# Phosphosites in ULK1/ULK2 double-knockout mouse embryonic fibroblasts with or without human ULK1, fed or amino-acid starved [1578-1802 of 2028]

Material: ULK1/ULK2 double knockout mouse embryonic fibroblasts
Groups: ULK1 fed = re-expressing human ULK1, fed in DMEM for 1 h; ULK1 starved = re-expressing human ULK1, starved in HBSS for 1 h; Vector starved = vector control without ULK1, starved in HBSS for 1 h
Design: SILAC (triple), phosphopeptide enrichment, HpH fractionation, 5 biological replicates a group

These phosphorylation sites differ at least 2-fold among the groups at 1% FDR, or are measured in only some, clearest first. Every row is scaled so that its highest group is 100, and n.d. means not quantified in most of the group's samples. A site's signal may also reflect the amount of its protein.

symbol	site	protein id	name	ULK1 fed	ULK1 starved	Vector starved
Hectd1	S1572	Q69ZR2	E3 ubiquitin-protein ligase HECTD1	46	100	92
Lactb2	S235	Q99KR3	Endoribonuclease LACTB2	100	83	31
Casp8ap2	S1876	Q9WUF3	CASP8-associated protein 2	100	66	49
Itpr3	S2669	P70227	Inositol 1,4,5-trisphosphate-gated calcium channel ITPR3	48	80	100
Stk39	S382	Q9Z1W9	STE20/SPS1-related proline-alanine-rich protein kinase	44	81	100
Ccser1	S330	Q8C0C4	Serine-rich coiled-coil domain-containing protein 1	100	50	39
Map1b	S1307	P14873	Microtubule-associated protein 1B	37	90	100
Ecpas	S828	Q6PDI5	Proteasome adapter and scaffold protein ECM29	32	58	100
Bag3	T420	Q9JLV1	BAG family molecular chaperone regulator 3	47	95	100
Crybg1	S490	A0A0G2JG52	Crystallin beta-gamma domain containing 1	76	50	100
Inf2	S1251	Q0GNC1	Inverted formin-2	100	48	52
Nop2	S767	Q922K7	28S rRNA (cytosine-C(5))-methyltransferase	100	35	51
Yap1	S90	P46938	Transcriptional coactivator YAP1	32	72	100
Wiz	S1016	O88286	Protein Wiz	100	48	55
Pex14	S252	Q9R0A0	Peroxisomal membrane protein PEX14	100	41	43
Stmn1	S38	P54227	Stathmin	100	45	45
Tns1	S1062	E9Q0S6	Tensin-1	46	68	100
Ankrd10	S232	Q99LW0	Ankyrin repeat domain-containing protein 10	100	49	65
Mier1	S368	Q5UAK0	Mesoderm induction early response protein 1	47	76	100
Cys1	S95	Q8R4T1	Cystin-1	100	45	52
Dctn2	S83	Q99KJ8	Dynactin subunit 2	100	95	47
Eps15l1	S241	Q60902	Epidermal growth factor receptor substrate 15-like 1	100	51	34
Esco2	S309	Q8CIB9	N-acetyltransferase ESCO2	45	88	100
Ccdc186	S759	Q8C9S4	Coiled-coil domain-containing protein 186	48	84	100
Filip1l	T953	Q6P6L0	Filamin A-interacting protein 1-like	100	50	51
Eif2ak2	S163	Q03963	Interferon-induced, double-stranded RNA-activated protein kinase	46	81	100
Wdr12	T221	Q9JJA4	Ribosome biogenesis protein WDR12	49	63	100
Net1	S106	Q9Z206	Neuroepithelial cell-transforming gene 1 protein	100	38	55
Cdk14	S95	O35495	Cyclin-dependent kinase 14	100	48	53
Ercc5	S510	P35689	DNA excision repair protein ERCC-5	45	100	89
Palld	S648	Q9ET54	Palladin	100	50	56
Igdcc4	S1238	Q9EQS9	Immunoglobulin superfamily DCC subclass member 4	100	90	32
Pum1	S209	Q80U78	Pumilio homolog 1	100	46	33
Huwe1	S1395	Q7TMY8	E3 ubiquitin-protein ligase HUWE1	48	84	100
Srbd1	S89	Q497V5	S1 RNA-binding domain-containing protein 1	100	49	41
Zfp36l1	S54	P23950	mRNA decay activator protein ZFP36L1	100	46	43
Ctnna1	S655	P26231	Catenin alpha-1	100	48	53
Tsc22d4	T183	Q9EQN3	TSC22 domain family protein 4	36	76	100
Rad51ap1	S276	Q8C551	RAD51-associated protein 1	100	45	51
Eps8	S546	Q08509	Epidermal growth factor receptor kinase substrate 8	100	46	74
Nav3	S1248	Q80TN7	Neuron navigator 3	46	44	100
Erbin	S849	Q80TH2	Erbin	45	86	100
Kank2	S173	Q8BX02	KN motif and ankyrin repeat domain-containing protein 2	49	67	100
Nmt1	S47	O70310	Glycylpeptide N-tetradecanoyltransferase 1	49	100	100
Gys1	T722	Q9Z1E4	Glycogen [starch] synthase, muscle	43	76	100
Steap1	S32	Q9CWR7	STEAP1 protein	55	100	41
Ybx3	S52	Q9JKB3	Y-box-binding protein 3	40	100	79
Plekhg3	S904	Q4VAC9	Pleckstrin homology domain-containing family G member 3	100	46	55
Yif1b	T12	Q9CX30	Protein YIF1B	100	50	33
Rapgef1	S329	Q3UHC1	CRK SH3-binding GNRP	50	82	100
Egfr	S1166	Q01279	Epidermal growth factor receptor	100	42	49
Arpp19	S62	P56212	cAMP-regulated phosphoprotein 19	43	100	78
Mrgbp	S195	Q9DAT2	MRG/MORF4L-binding protein	34	99	100
Srrm2	T2553	Q8BTI8	Serine/arginine repetitive matrix protein 2	100	50	60
Cdk16	S110	Q04735	Cyclin-dependent kinase 16	46	86	100
Tsc1	S558	Q9EP53	Hamartin	45	100	90
Eif5	S227	P59325	Eukaryotic translation initiation factor 5	92	100	43
Fam168b	S6	Q80XQ8	Myelin-associated neurite-outgrowth inhibitor	100	45	66
Mprip	S492	P97434	Myosin phosphatase Rho-interacting protein	90	100	44
Eef2	T435	P58252	Elongation factor 2	44	68	100
Lmna	S653	P48678	Prelamin-A/C	100	73	42
Rif1	S1439	Q6PR54	Telomere-associated protein RIF1	100	56	45
Nr2c2	S68	P49117	Nuclear receptor subfamily 2 group C member 2	100	61	48
Itprip	S543	Q3TNL8	Inositol 1,4,5-trisphosphate receptor-interacting protein	49	49	100
Scfd1	S573	Q8BRF7	Sec1 family domain-containing protein 1	71	100	45
Tanc2	S400	A2A690	Protein TANC2	74	42	100
Cdh11	S788	P55288	Cadherin-11	77	44	100
Cap2	S300	Q9CYT6	Adenylyl cyclase-associated protein 2	67	100	46
Tns2	S931	Q8CGB6	Tensin-2	49	62	100
Flnb	S2135	Q80X90	Filamin-B	36	57	100
Kctd12	S258	Q6WVG3	BTB/POZ domain-containing protein KCTD12	100	35	98
Eif4g1	S1196	Q6NZJ6	Eukaryotic translation initiation factor 4 gamma 1	100	56	49
Frmd6	S522	Q8C0V9	FERM domain-containing protein 6	49	92	100
Tns2	S648	Q8CGB6	Tensin-2	45	60	100
Irf2bp1	S371	Q8R3Y8	Interferon regulatory factor 2-binding protein 1	100	46	88
Irs1	S3	P35569	Insulin receptor substrate 1	100	53	47
Dapk3	S301	O54784	Death-associated protein kinase 3	100	52	39
Marcks	S113	P26645	Myristoylated alanine-rich C-kinase substrate	100	48	42
Sod1	S99	P08228	Superoxide dismutase [Cu-Zn]	87	100	40
Myo10	S1887	F8VQB6	Unconventional myosin-X	100	41	47
Pbk	T9	Q9JJ78	Lymphokine-activated killer T-cell-originated protein kinase	100	35	46
Prag1	S802	Q571I4	Inactive tyrosine-protein kinase PRAG1	100	43	48
Rassf1	S203	Q99MK9	Ras association domain-containing protein 1	84	49	100
Supt5h	S669	O55201	Transcription elongation factor SPT5	37	100	79
Ppp1r18	S224	Q8BQ30	Phostensin	100	52	46
Rmdn3	S50	Q3UJU9	Regulator of microtubule dynamics protein 3	81	100	42
Xaf1	S128	Q5NBU8	XIAP-associated factor 1	100	47	50
Prrc2b	S562	Q7TPM1	Protein PRRC2B	48	93	100
Ncor2	S1528	Q9WU42	Nuclear receptor corepressor 2	44	69	100
Zfyve16	S722	Q80U44	Zinc finger FYVE domain-containing protein 16	39	58	100
Ctu1	S378	Q99J10	Cytoplasmic tRNA 2-thiolation protein 1	49	85	100
Palld	S779	Q9ET54	Palladin	100	34	36
Map1b	S1293	P14873	Microtubule-associated protein 1B	41	96	100
Zdhhc5	S432	Q8VDZ4	Palmitoyltransferase ZDHHC5	48	76	100
Krtcap2	T124	Q5RL79	Dolichyl-diphosphooligosaccharide--protein glycosyltransferase subunit KCP2	100	47	49
Cbr2	S42	P08074	Carbonyl reductase [NADPH] 2	78	45	100
Camsap1	S572	A2AHC3	Calmodulin-regulated spectrin-associated protein 1	50	100	89
Snx18	S20	Q91ZR2	Sorting nexin-18	100	88	47
Kmt2a	S740	P55200	Histone-lysine N-methyltransferase 2A	100	59	49
Nup153	T370	E9Q3G8	Nuclear pore complex protein Nup153	47	84	100
Plcd3	S485	Q8K2J0	1-phosphatidylinositol 4,5-bisphosphate phosphodiesterase delta-3	43	100	99
Ank2	S1851	Q8C8R3	Ankyrin-2	50	100	79
Afap1	T676	Q80YS6	Actin filament-associated protein 1	44	84	100
Prpf3	S133	Q922U1	U4/U6 small nuclear ribonucleoprotein Prp3	100	45	58
Lmo7	S982	E9PYF4	LIM domain only 7	100	48	59
Eps8	S658	Q08509	Epidermal growth factor receptor kinase substrate 8	100	42	64
Pag1	S292	Q3U1F9	Phosphoprotein associated with glycosphingolipid-enriched microdomains 1	100	71	48
Ppfia3	S17	P60469	Liprin-alpha-3	41	100	87
H1f10	S130	Q80ZM5	H1 histone family, member X	44	56	100
Ggt7	S72	Q99JP7	Glutathione hydrolase 7	100	47	51
Exo1	S628	Q9QZ11	Exonuclease 1	100	73	49
Reps1	S475	O54916	RalBP1-associated Eps domain-containing protein 1	100	64	38
Usp36	S716	B1AQJ2	Ubiquitin carboxyl-terminal hydrolase 36	100	46	55
Tanc2	T434	A2A690	Protein TANC2	100	50	81
Lin9	T96	Q8C735	Protein lin-9 homolog	100	48	46
Daam2	S704	Q80U19	Disheveled-associated activator of morphogenesis 2	60	34	100
Phldb1	S387	Q6PDH0	Pleckstrin homology-like domain family B member 1	100	49	56
Ahnak	S1321	E9Q616	AHNAK nucleoprotein	100	48	53
Lemd3	S338	Q9WU40	Inner nuclear membrane protein Man1	95	100	36
Arhgef1	S775	Q61210	Rho guanine nucleotide exchange factor 1	44	92	100
Zup1	S182	Q3T9Z9	Zinc finger-containing ubiquitin peptidase 1	100	49	65
Baz1b	S374	Q9Z277	Tyrosine-protein kinase BAZ1B	100	44	53
Pds5b	S1177	Q4VA53	Sister chromatid cohesion protein PDS5 homolog B	100	69	49
Scarf2	S606	P59222	Scavenger receptor class F member 2	93	100	49
Marcks	S141	P26645	Myristoylated alanine-rich C-kinase substrate	100	49	54
Rhbdf1	S8	Q6PIX5	Inactive rhomboid protein 1	100	47	44
Wiz	S1188	O88286	Protein Wiz	100	50	56
Pip5k1c	S554	O70161	Phosphatidylinositol 4-phosphate 5-kinase type-1 gamma	100	49	52
Znf521	S1179	Q6KAS7	Zinc finger protein 521	100	32	53
Znf521	S546	Q6KAS7	Zinc finger protein 521	100	49	67
Cenpc	S258	P49452	Centromere protein C	100	48	49
Caskin1	S1259	Q6P9K8	Caskin-1	100	65	39
Phf11	S17	A6H5X4	PHD finger protein 11	95	30	100
Zfp362	S408	B1ASA5	Zinc finger protein 362	50	96	100
Pcif1	S116	P59114	mRNA (2'-O-methyladenosine-N(6)-)-methyltransferase	100	56	37
Col1a1	S980	P11087	Collagen alpha-1(I) chain	42	33	100
Pard3	Y489	Q99NH2	Partitioning defective 3 homolog	45	74	100
Hnrnpm	S539	Q9D0E1	Heterogeneous nuclear ribonucleoprotein M	100	75	49
Tacc1	S253	Q6Y685	Transforming acidic coiled-coil-containing protein 1	100	38	34
Cep350	S2391	E9Q309	Centrosome-associated protein 350	50	82	100
Scyl3	S616	Q9DBQ7	Protein-associating with the carboxyl-terminal domain of ezrin	44	64	100
Ahnak	S576	E9Q616	AHNAK nucleoprotein	100	48	56
Tjap1	S224	Q9DCD5	Tight junction-associated protein 1	100	88	42
Raph1	S218	F2Z3U3	Ras association (RalGDS/AF-6) and pleckstrin homology domains 1	45	66	100
Epb41l2	S46	O70318	Band 4.1-like protein 2	100	46	40
Mtus1	S1164	Q5HZI1	Microtubule-associated tumor suppressor 1 homolog	100	42	39
H1-1	S2	P43275	Histone H1.1	100	62	44
Tex264	S243	E9Q137	Testis-expressed protein 264 homolog	100	41	77
Synpo	S118	Q8CC35	Synaptopodin	100	77	45
Atp13a1	S931	Q9EPE9	Endoplasmic reticulum transmembrane helix translocase	66	100	41
Arhgap6	S850	O54834	Rho GTPase-activating protein 6	46	58	100
Lysmd2	S5	Q9D7V2	LysM and putative peptidoglycan-binding domain-containing protein 2	100	72	49
Dlg1	S573	Q811D0	Disks large homolog 1	45	45	100
Wiz	S1370	O88286	Protein Wiz	100	50	50
Spag7	S219	Q7TNE3	Sperm-associated antigen 7	100	55	47
Bcl9l	S944	Q67FY2	B-cell CLL/lymphoma 9-like protein	100	57	48
Egfr	S993	Q01279	Epidermal growth factor receptor	100	39	35
Dcaf8	S124	Q8N7N5	DDB1- and CUL4-associated factor 8	47	100	80
Qtrt1	S6	Q9JMA2	Queuine tRNA-ribosyltransferase catalytic subunit 1	79	100	49
Rgs3	S712	Q9DC04	Regulator of G-protein signaling 3	46	80	100
Lmo7	S1028	E9PYF4	LIM domain only 7	100	87	48
Lrrc47	S430	Q505F5	Leucine-rich repeat-containing protein 47	100	61	48
Nfil3	S210	O08750	Nuclear factor interleukin-3-regulated protein	100	58	46
Tns2	S102	Q8CGB6	Tensin-2	42	62	100
Tuba1c	S48	P68373	Tubulin alpha-1C chain	48	93	100
Relch	S193	Q148V7	RAB11-binding protein RELCH	47	80	100
Patl1	S184	Q3TC46	Protein PAT1 homolog 1	100	63	40
Dnajc2	T48	P54103	DnaJ homolog subfamily C member 2	100	41	30
Cdr2l	S180	A2A6T1	Cerebellar degeneration-related protein 2-like	50	100	95
Mepce	S126	Q8K3A9	7SK snRNA methylphosphate capping enzyme	100	38	38
Ank3	S1451	G5E8K5	Ankyrin-3	76	40	100
Pard3	S834	Q99NH2	Partitioning defective 3 homolog	100	45	59
Ahnak	S5393	E9Q616	AHNAK nucleoprotein	97	100	42
Tns2	S1000	Q8CGB6	Tensin-2	45	61	100
Rsl1d1	T429	Q8BVY0	Ribosomal L1 domain-containing protein 1	100	42	46
Mon1a	S79	Q6PDG8	Vacuolar fusion protein MON1 homolog A	100	64	36
Cluh	S658	Q5SW19	Clustered mitochondria protein homolog	89	100	47
Ankle2	S266	Q6P1H6	Ankyrin repeat and LEM domain-containing protein 2	100	42	53
Pdlim4	S165	P70271	PDZ and LIM domain protein 4	57	48	100
Cracd	S493	Q5PR69	Capping protein-inhibiting regulator of actin dynamics	42	100	76
Mki67	S2934	E9PVX6	Proliferation marker protein Ki-67	100	53	45
Tex264	S302	E9Q137	Testis-expressed protein 264 homolog	100	46	71
Ncl	T121	P09405	Nucleolin	100	35	48
H3c2	S29	P84228	Histone H3.2	100	41	87
Cabin1	S20	G3X8Q1	Calcineurin-binding protein cabin-1	43	100	98
Lrba	S979	Q9ESE1	Lipopolysaccharide-responsive and beige-like anchor protein	43	75	100
Cfl2	S3	P45591	Cofilin-2	100	47	94
Ilrun	S215	Q3TT38	Protein ILRUN	100	57	46
Nhsl3	S143	A2A7S8	NHS-like protein 3	100	74	44
Sec61b	S49	Q9CQS8	Protein transport protein Sec61 subunit beta	100	54	34
Cald1	T705	E9QA15	Caldesmon 1	100	44	90
Prkg2	S431	Q61410	cGMP-dependent protein kinase 2	100	80	49
Pdha1	S232	P35486	Pyruvate dehydrogenase E1 component subunit alpha, somatic form, mitochondrial	41	66	100
Rrp1b	S672	Q91YK2	Ribosomal RNA processing protein 1 homolog B	100	36	55
Rusc2	S504	Q80U22	AP-4 complex accessory subunit RUSC2	46	60	100
Dennd4c	S720	A6H8H2	DENN domain-containing protein 4C	44	100	94
Arid1a	S703	A2BH40	AT-rich interactive domain-containing protein 1A	100	70	50
Pak1	S115	O88643	Serine/threonine-protein kinase PAK 1	93	100	50
Mcm3	S701	P25206	DNA replication licensing factor MCM3	47	73	100
Mxra7	S125	Q9CZH7	Matrix-remodeling-associated protein 7	100	62	31
Toe1	S349	Q9D2E2	Target of EGR1 protein 1	100	52	48
Pex14	S282	Q9R0A0	Peroxisomal membrane protein PEX14	47	100	65
Dock5	S1832	B2RY04	Dedicator of cytokinesis protein 5	100	54	50
Wdr62	S1255	Q3U3T8	WD repeat-containing protein 62	49	84	100
Alyref	S205	O08583	THO complex subunit 4	100	63	39
Prkd1	S916	Q62101	Serine/threonine-protein kinase D1	100	49	46
Osbpl9	S329	A2A8Z1	Oxysterol-binding protein-related protein 9	43	73	100
Frmd6	S542	Q8C0V9	FERM domain-containing protein 6	100	48	55
Pdlim4	S107	P70271	PDZ and LIM domain protein 4	58	37	100
Dennd5a	T1079	Q6PAL8	DENN domain-containing protein 5A	46	91	100
Maml2	S14	F6U238	Mastermind like transcriptional coactivator 2	100	36	58
Srsf2	S189	Q62093	Serine/arginine-rich splicing factor 2	41	100	51
Srsf2	S191	Q62093	Serine/arginine-rich splicing factor 2	41	100	50
Incenp	S259	Q9WU62	Inner centromere protein	100	54	45
Map4	S785	P27546	Microtubule-associated protein 4	48	100	83
Rictor	S1218	Q6QI06	Rapamycin-insensitive companion of mTOR	46	73	100
Cdt1	T408	Q8R4E9	DNA replication factor Cdt1	44	100	90
E2f4	T14	Q8R0K9	Transcription factor E2F4	100	43	52
Cast	S730	P51125	Calpastatin	49	92	100
Bod1l	S795	E9Q6J5	Biorientation of chromosomes in cell division protein 1-like 1	100	44	37
Slc38a10	S441	Q5I012	Solute carrier family 38 member 10	49	70	100
Rasa4	S587	Q6PFQ7	Ras GTPase-activating protein 4	44	97	100
Ppfia1	S690	B2RXQ2	Ppfia1 protein	100	39	43
Prr5	S11	Q812A5	Proline-rich protein 5	100	92	40
Ube4b	S65	Q9ES00	Ubiquitin conjugation factor E4 B	47	92	100